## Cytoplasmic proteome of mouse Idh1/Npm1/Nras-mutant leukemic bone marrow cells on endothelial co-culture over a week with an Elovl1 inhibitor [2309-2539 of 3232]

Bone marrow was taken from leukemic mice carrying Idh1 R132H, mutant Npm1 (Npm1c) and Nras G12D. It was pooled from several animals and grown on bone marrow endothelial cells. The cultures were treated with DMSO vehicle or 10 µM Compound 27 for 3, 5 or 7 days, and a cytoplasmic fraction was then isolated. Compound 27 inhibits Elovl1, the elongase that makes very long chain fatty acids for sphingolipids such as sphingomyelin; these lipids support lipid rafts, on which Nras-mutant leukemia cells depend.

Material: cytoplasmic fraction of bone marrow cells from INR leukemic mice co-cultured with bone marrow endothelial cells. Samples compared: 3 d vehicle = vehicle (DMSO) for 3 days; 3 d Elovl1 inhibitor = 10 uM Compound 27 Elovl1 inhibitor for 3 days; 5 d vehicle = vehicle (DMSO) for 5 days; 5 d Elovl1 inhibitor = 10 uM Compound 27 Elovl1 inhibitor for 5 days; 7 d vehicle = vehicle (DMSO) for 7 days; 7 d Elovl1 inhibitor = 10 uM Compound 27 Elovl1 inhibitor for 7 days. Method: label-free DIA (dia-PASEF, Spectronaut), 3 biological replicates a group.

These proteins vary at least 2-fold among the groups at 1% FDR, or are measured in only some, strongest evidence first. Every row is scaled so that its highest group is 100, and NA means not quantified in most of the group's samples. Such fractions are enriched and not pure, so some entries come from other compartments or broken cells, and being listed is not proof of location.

Symbol	Protein	3 d vehicle	3 d Elovl1 inhibitor	5 d vehicle	5 d Elovl1 inhibitor	7 d vehicle	7 d Elovl1 inhibitor
Limk2	LIM domain kinase 2	100	89	78	72	63	49
Rnf6	E3 ubiquitin-protein ligase RNF6	98	100	72	80	36	32
Fstl1	Follistatin-related protein 1	59	76	43	100	35	66
Rap2c	Ras-related protein Rap-2c	45	51	61	75	99	100
Rtel1	Regulator of telomere elongation helicase 1	100	76	75	45	48	33
Pja1	E3 ubiquitin-protein ligase Praja-1	100	93	78	59	56	49
Tank	TRAF family member-associated NF-kappa-B activator	50	47	63	85	86	100
Klhl1	Kelch-like protein 1	85	100	75	53	70	35
Serbp1	SERPINE1 mRNA-binding protein 1	100	96	84	81	76	50
Mtrfr	Mitochondrial translation release factor in rescue	100	93	89	62	42	31
Golga2	Golgin subfamily A member 2	88	100	62	83	46	46
Cyp11a1	Cholesterol side-chain cleavage enzyme, mitochondrial	23	30	27	65	29	100
Tra2a	Transformer-2 protein homolog alpha	94	100	58	64	50	47
Ep300	Histone acetyltransferase p300	56	45	74	48	100	60
Tll1	Tolloid-like protein 1	41	80	61	100	54	66
Vim	Vimentin	85	100	37	82	34	80
Mettl6	tRNA N(3)-cytidine methyltransferase METTL6	59	47	100	55	75	47
Dld	Dihydrolipoyl dehydrogenase, mitochondrial	40	61	76	100	60	88
Chlsn	Cholesin	100	67	91	49	62	36
Nlrp1a	NACHT, LRR and PYD domains-containing protein 1a	53	57	48	100	66	89
Preb	Guanine nucleotide-exchange factor SEC12	38	55	29	50	35	100
Tfam	Transcription factor A, mitochondrial	71	98	100	95	46	42
Slc26a2	Sulfate transporter	53	41	51	70	84	100
Hnrnpu	Heterogeneous nuclear ribonucleoprotein U	69	64	80	47	100	77
Raver1	Ribonucleoprotein PTB-binding 1	100	80	66	45	69	42
Stim2	Stromal interaction molecule 2	38	72	40	75	56	100
Lpp	Lipoma-preferred partner homolog	37	35	44	70	59	100
Ints15	Integrator complex subunit 15	76	100	76	49	62	38
Vmp1	Vacuole membrane protein 1	34	61	36	55	44	100
Serinc3	Serine incorporator 3	42	72	26	100	47	56
Ptprb	Receptor-type tyrosine-protein phosphatase beta	68	99	49	100	40	89
Sh3pxd2b	SH3 and PX domain-containing protein 2B	33	38	38	67	32	100
Hmga1	High mobility group protein HMG-I/HMG-Y	85	100	64	46	42	83
Mmut	Methylmalonyl-CoA mutase, mitochondrial	91	93	100	57	35	68
Imp3	U3 small nucleolar ribonucleoprotein protein IMP3	100	93	73	49	44	53
Erap1	Endoplasmic reticulum aminopeptidase 1	45	73	77	100	67	86
Narf	Nuclear prelamin A recognition factor	100	64	87	59	76	44
Rad51b	DNA repair protein RAD51 homolog 2	97	100	70	52	46	44
Hspe1	10 kDa heat shock protein, mitochondrial	42	60	100	95	68	51
Sugp1	SURP and G-patch domain-containing protein 1	100	88	89	58	67	47
Arhgap15	Rho GTPase-activating protein 15	100	71	97	61	88	49
Gstm2	Glutathione S-transferase Mu 2	52	42	84	61	100	74
Osbpl8	Oxysterol-binding protein-related protein 8	44	67	42	64	56	100
Stag3	Cohesin subunit SA-3	100	76	49	30	51	NA
Golm1	Golgi membrane protein 1	74	100	39	76	39	23
Eppk1	Epiplakin	46	45	47	58	70	100
Lair1	Leukocyte-associated immunoglobulin-like receptor 1	32	28	52	92	64	100
Baz2a	Bromodomain adjacent to zinc finger domain protein 2A	67	100	38	46	40	43
Pum1	Pumilio homolog 1	100	89	83	72	72	50
Tsc22d3	TSC22 domain family protein 3	71	43	99	93	89	100
Atp5pd	ATP synthase peripheral stalk subunit d, mitochondrial	24	73	26	42	22	100
Sytl1	Synaptotagmin-like protein 1	91	68	100	48	100	50
Ggta1	N-acetyllactosaminide alpha-1,3-galactosyltransferase	43	55	47	71	65	100
Pcyt1b	Choline-phosphate cytidylyltransferase B	100	64	62	34	38	NA
Sell	L-selectin	67	49	87	53	100	48
Atg14	Beclin 1-associated autophagy-related key regulator	56	42	60	63	94	100
Cdkn2b	Cyclin-dependent kinase 4 inhibitor B	45	48	49	85	48	100
Ephb4	Ephrin type-B receptor 4	59	87	43	96	54	100
Hnrnpab	Heterogeneous nuclear ribonucleoprotein A/B	100	75	76	49	53	41
Chmp6	Charged multivesicular body protein 6	53	49	59	73	96	100
Cyb5a	Cytochrome b5	75	100	48	83	40	81
Ddx51	ATP-dependent RNA helicase DDX51	88	100	54	43	32	61
Tmem120a	Transmembrane protein 120A	58	100	36	70	40	93
Aldh2	Aldehyde dehydrogenase, mitochondrial	70	75	100	35	34	64
Cibar1	CBY1-interacting BAR domain-containing protein 1	100	93	70	79	47	50
Bri3bp	BRI3-binding protein	44	59	32	48	42	100
Nono	Non-POU domain-containing octamer-binding protein	100	79	72	42	89	65
Slc25a24	Mitochondrial adenyl nucleotide antiporter SLC25A24	30	73	27	50	25	100
Pip5k1a	Phosphatidylinositol 4-phosphate 5-kinase type-1 alpha	47	66	62	100	63	94
Pik3ap1	Phosphoinositide 3-kinase adapter protein 1	53	50	73	100	91	72
Cwc15	Spliceosome-associated protein CWC15 homolog	100	77	77	61	55	42
Bcl2l13	Bcl-2-like protein 13	42	46	58	53	100	94
Tprn	Taperin	100	80	55	59	45	47
Ube3d	E3 ubiquitin-protein ligase E3D	90	81	100	63	61	40
Dse	Dermatan-sulfate epimerase	51	46	60	77	87	100
Nkx2-3	Homeobox protein Nkx-2.3	100	88	61	35	34	NA
Rab23	Ras-related protein Rab-23	46	52	85	71	100	81
Haus7	HAUS augmin-like complex subunit 7	100	85	87	66	63	48
Cfap20	Cilia- and flagella-associated protein 20	100	72	70	54	50	47
Psme3	Proteasome activator complex subunit 3	100	88	76	63	69	49
Lamb1	Laminin subunit beta-1	40	55	27	56	69	100
Nelfe	Negative elongation factor E	100	84	82	57	64	46
Brca1	Breast cancer type 1 susceptibility protein homolog	100	66	54	40	40	40
Sod1	Superoxide dismutase [Cu-Zn]	53	34	77	73	95	100
Phb1	Prohibitin 1	30	73	29	43	21	100
Rpa3	Replication protein A 14 kDa subunit	100	51	73	40	52	39
Ndufb3	NADH dehydrogenase [ubiquinone] 1 beta subcomplex subunit 3	31	67	25	46	27	100
Nmnat1	Nicotinamide/nicotinic acid mononucleotide adenylyltransferase 1	100	91	83	46	64	40
Srpra	Signal recognition particle receptor subunit alpha	45	73	59	91	66	100
Daxx	Death domain-associated protein 6	100	97	68	66	57	48
Polr3e	DNA-directed RNA polymerase III subunit RPC5	100	92	85	68	78	49
Med14	Mediator of RNA polymerase II transcription subunit 14	100	92	97	48	75	46
Pon2	Serum paraoxonase/arylesterase 2	27	68	25	66	33	100
Eeig2	EEIG family member 2	100	61	84	52	79	48
Dpagt1	UDP-N-acetylglucosamine--dolichyl-phosphate N-acetylglucosaminephosphotransferase	26	61	33	54	32	100
Depdc1b	DEP domain-containing protein 1B	95	100	60	65	29	NA
Ftsj3	pre-rRNA 2'-O-ribose RNA methyltransferase FTSJ3	89	100	56	60	45	44
Xrcc1	DNA repair protein XRCC1	100	77	62	43	41	39
Myof	Myoferlin	63	97	42	84	45	100
Srsf10	Serine/arginine-rich splicing factor 10	100	91	59	55	61	49
Vat1	Synaptic vesicle membrane protein VAT-1 homolog	48	47	58	75	80	100
Ly9	T-lymphocyte surface antigen Ly-9	41	74	42	74	35	100
Terf2	Telomeric repeat-binding factor 2	100	100	74	42	68	59
Fkbp9	Peptidyl-prolyl cis-trans isomerase FKBP9	62	79	57	98	47	100
Alb	Albumin	41	41	55	100	84	82
Galm	Galactose mutarotase	40	38	53	68	60	100
Dffb	DNA fragmentation factor subunit beta	100	85	77	55	64	47
Uqcrq	Cytochrome b-c1 complex subunit 8	25	67	22	48	35	100
Ehmt1	Histone-lysine N-methyltransferase EHMT1	100	94	55	46	49	38
Ncbp2	Nuclear cap-binding protein subunit 2	100	78	92	64	63	47
Slc25a13	Electrogenic aspartate/glutamate antiporter SLC25A13, mitochondrial	35	93	31	54	21	100
Clybl	Citramalyl-CoA lyase, mitochondrial	39	54	100	66	58	54
Gstm7	Glutathione S-transferase Mu 7	96	57	100	42	70	38
Pspc1	Paraspeckle component 1	97	80	98	44	100	60
Tubb6	Tubulin beta-6 chain	46	56	54	83	67	100
Ramac	RNA guanine-N7 methyltransferase activating subunit	100	83	96	59	70	49
Bmal1	Basic helix-loop-helix ARNT-like protein 1	100	85	56	62	34	50
Znf771	Zinc finger protein 771	100	73	53	47	35	NA
Apip	Methylthioribulose-1-phosphate dehydratase	64	42	68	56	75	100
Spata13	Spermatogenesis-associated protein 13	93	85	100	69	93	47
Usf2	Upstream stimulatory factor 2	100	96	53	77	27	35
Pon3	Serum paraoxonase/lactonase 3	46	81	34	71	45	100
Nmd3	60S ribosomal export protein NMD3	99	100	70	71	58	47
Acsf3	Malonate--CoA ligase ACSF3, mitochondrial	67	100	48	50	36	61
Hadh	Hydroxyacyl-coenzyme A dehydrogenase, mitochondrial	49	61	100	83	77	48
Adamts4	A disintegrin and metalloproteinase with thrombospondin motifs 4	37	82	47	99	57	100
Xrn2	5'-3' exoribonuclease 2	100	87	68	53	65	48
Nop16	Nucleolar protein 16	96	100	72	73	72	47
Bard1	BRCA1-associated RING domain protein 1	100	76	57	28	25	NA
Atp5mk	ATP synthase F(0) complex subunit k, mitochondrial	30	84	31	52	24	100
Tgoln1	Trans-Golgi network integral membrane protein 1	36	61	58	100	83	76
Acox3	Peroxisomal acyl-coenzyme A oxidase 3	38	48	46	51	64	100
Txn2	Thioredoxin, mitochondrial	51	85	80	100	40	52
Atp6ap1	V-type proton ATPase subunit S1	40	82	36	81	56	100
St8sia4	CMP-N-acetylneuraminate-poly-alpha-2,8-sialyltransferase	48	51	70	87	100	100
Nkrf	NF-kappa-B-repressing factor	97	100	63	65	44	52
Spats2	Spermatogenesis-associated serine-rich protein 2	52	81	62	100	41	55
Zc3h4	Zinc finger CCCH domain-containing protein 4	100	79	84	56	74	48
Evi5	Ecotropic viral integration site 5 protein	55	47	69	81	83	100
Ebp	3-beta-hydroxysteroid-Delta(8),Delta(7)-isomerase	33	62	31	45	33	100
Son	Protein SON	100	83	87	50	67	52
Srsf7	Serine/arginine-rich splicing factor 7	100	99	69	59	76	47
Atp6ap2	Renin receptor	39	77	42	74	47	100
Aldh1b1	Aldehyde dehydrogenase X, mitochondrial	44	44	100	34	37	59
Slc30a7	Zinc transporter 7	53	81	48	84	70	100
Brca2	Breast cancer type 2 susceptibility protein homolog	100	70	52	42	28	NA
Lmna	Prelamin-A/C	93	85	79	98	26	100
Mtch1	Mitochondrial carrier homolog 1	35	90	32	45	36	100
Sfpq	Splicing factor, proline- and glutamine-rich	92	84	62	43	100	75
Zcchc17	Zinc finger CCHC domain-containing protein 17	100	93	88	61	61	48
Eci1	Enoyl-CoA delta isomerase 1, mitochondrial	47	66	100	78	75	46
Ak4	Adenylate kinase 4, mitochondrial	42	84	60	76	62	100
Ndufb4	NADH dehydrogenase [ubiquinone] 1 beta subcomplex subunit 4	33	54	30	31	55	100
Irgm1	Immunity-related GTPase family M protein 1	61	93	42	86	48	100
Fam3a	Protein FAM3A	49	46	61	67	80	100
Pum3	Pumilio homolog 3	99	100	71	56	69	47
Dchs1	Protocadherin-16	NA	48	38	100	51	85
Ech1	Delta(3,5)-Delta(2,4)-dienoyl-CoA isomerase, mitochondrial	43	60	100	89	79	56
Ppie	Peptidyl-prolyl cis-trans isomerase E	100	70	95	49	62	57
Acot2	Acyl-coenzyme A thioesterase 2, mitochondrial	55	88	100	91	79	48
Zranb3	DNA annealing helicase and endonuclease ZRANB3	100	59	70	48	44	40
Tufm	Elongation factor Tu, mitochondrial	55	100	46	48	30	75
Lmnb2	Lamin-B2	71	68	57	57	38	100
Fxn	Frataxin, mitochondrial	48	66	93	100	51	52
Nptn	Neuroplastin	39	62	44	69	60	100
Mmab	Corrinoid adenosyltransferase MMAB	54	69	100	65	42	40
Myct1	Myc target protein 1	76	100	49	79	41	73
Stard9	StAR-related lipid transfer protein 9	35	40	48	64	59	100
Mroh1	Maestro heat-like repeat-containing protein family member 1	49	62	55	100	77	97
Hint2	Adenosine 5'-monophosphoramidase HINT2	72	95	100	57	38	58
Pmpca	Mitochondrial-processing peptidase subunit alpha	70	96	100	74	34	61
Cyb5b	Cytochrome b5 type B	52	100	42	68	37	92
Setx	Probable helicase senataxin	93	82	100	62	83	49
Stag1	Cohesin subunit SA-1	100	95	68	58	45	52
Ubn2	Ubinuclein-2	100	82	67	56	52	29
Tor3a	Torsin-3A	38	60	37	59	43	100
Clec4d	C-type lectin domain family 4 member D	43	41	50	100	62	79
Pdpn	Podoplanin	27	NA	NA	71	57	100
Foxp4	Forkhead box protein P4	83	100	29	44	40	NA
Uqcr10	Cytochrome b-c1 complex subunit 9	31	84	36	49	30	100
Sema6b	Semaphorin-6B	45	46	100	46	82	60
Dctn5	Dynactin subunit 5	61	42	57	65	77	100
Shank3	SH3 and multiple ankyrin repeat domains protein 3	70	100	57	99	48	94
Rab27b	Ras-related protein Rab-27B	67	100	53	45	35	44
Mrpl34	Large ribosomal subunit protein bL34m	64	100	46	64	25	80
Brwd3	Bromodomain and WD repeat-containing protein 3	25	30	24	34	41	100
Dip2a	Disco-interacting protein 2 homolog A	40	54	48	90	63	100
Uqcrc2	Cytochrome b-c1 complex subunit 2, mitochondrial	29	94	33	47	22	100
Slc38a2	Sodium-coupled neutral amino acid symporter 2	21	30	51	46	NA	100
Atox1	Copper transport protein ATOX1	52	49	69	82	100	88
Eloa	Elongin-A	100	77	94	58	75	49
Atp8a1	Phospholipid-transporting ATPase IA	61	51	81	43	100	50
Tsen34	tRNA-splicing endonuclease subunit Sen34	100	77	68	58	50	53
Stx4	Syntaxin-4	43	49	55	72	69	100
Brd9	Bromodomain-containing protein 9	100	88	60	51	39	43
Cmtm7	CKLF-like MARVEL transmembrane domain-containing protein 7	100	67	92	48	94	52
Pex7	Peroxisomal targeting signal 2 receptor	100	93	85	63	72	49
Fxyd5	FXYD domain-containing ion transport regulator 5	39	58	46	60	80	100
Cd72	B-cell differentiation antigen CD72	61	68	39	100	43	93
Nr1h2	Oxysterols receptor LXR-beta	80	100	48	60	28	34
Jmjd1c	Probable JmjC domain-containing histone demethylation protein 2C	100	78	77	57	55	45
Deptor	DEP domain-containing mTOR-interacting protein	100	40	94	48	78	87
Myo1d	Unconventional myosin-Id	58	76	50	84	53	100
Mif	Macrophage migration inhibitory factor	54	50	69	69	89	100
Tbc1d20	TBC1 domain family member 20	45	54	40	54	62	100
Sema3f	Semaphorin-3F	41	85	42	100	69	98
Rtn3	Reticulon-3	64	100	47	85	57	75
Oasl1	2'-5'-oligoadenylate synthase-like protein 1	70	100	55	94	49	69
Anapc10	Anaphase-promoting complex subunit 10	100	99	71	62	58	49
Rasip1	Ras-interacting protein 1	78	100	38	60	37	61
Fam162a	Protein FAM162A	24	68	27	58	27	100
Klhdc10	Kelch domain-containing protein 10	92	100	63	72	48	50
Stx3	Syntaxin-3	42	56	53	75	62	100
Pias2	E3 SUMO-protein ligase PIAS2	100	86	76	46	53	40
Aldh3a2	Aldehyde dehydrogenase family 3 member A2	49	66	33	59	36	100
Abcd2	ATP-binding cassette sub-family D member 2	36	54	91	NA	100	85
Atp2b1	Plasma membrane calcium-transporting ATPase 1	43	51	49	72	61	100
Atp5mf	ATP synthase F(0) complex subunit f, mitochondrial	28	68	30	46	23	100
Xpa	DNA repair protein complementing XP-A cells homolog	100	75	62	55	48	45
Mtf2	Metal-response element-binding transcription factor 2	100	97	56	54	40	55
Sco2	Protein SCO2 homolog, mitochondrial	53	67	33	63	58	100
Uqcrc1	Cytochrome b-c1 complex subunit 1, mitochondrial	33	75	37	46	23	100
Pogz	Pogo transposable element with ZNF domain	100	83	72	49	51	44
Pyhin1	Pyrin and HIN domain-containing protein 1	59	43	68	48	100	73
Gas2l1	GAS2-like protein 1	44	41	50	77	69	100
Slc30a1	Proton-coupled zinc antiporter SLC30A1	35	68	59	100	54	91
Med4	Mediator of RNA polymerase II transcription subunit 4	100	91	87	62	57	50
Mrps11	Small ribosomal subunit protein uS11m	75	94	55	75	26	100
Ankrd11	Ankyrin repeat domain-containing protein 11	82	100	47	46	59	44
Med9	Mediator of RNA polymerase II transcription subunit 9	80	100	57	51	41	34
Chst12	Carbohydrate sulfotransferase 12	47	46	83	62	100	76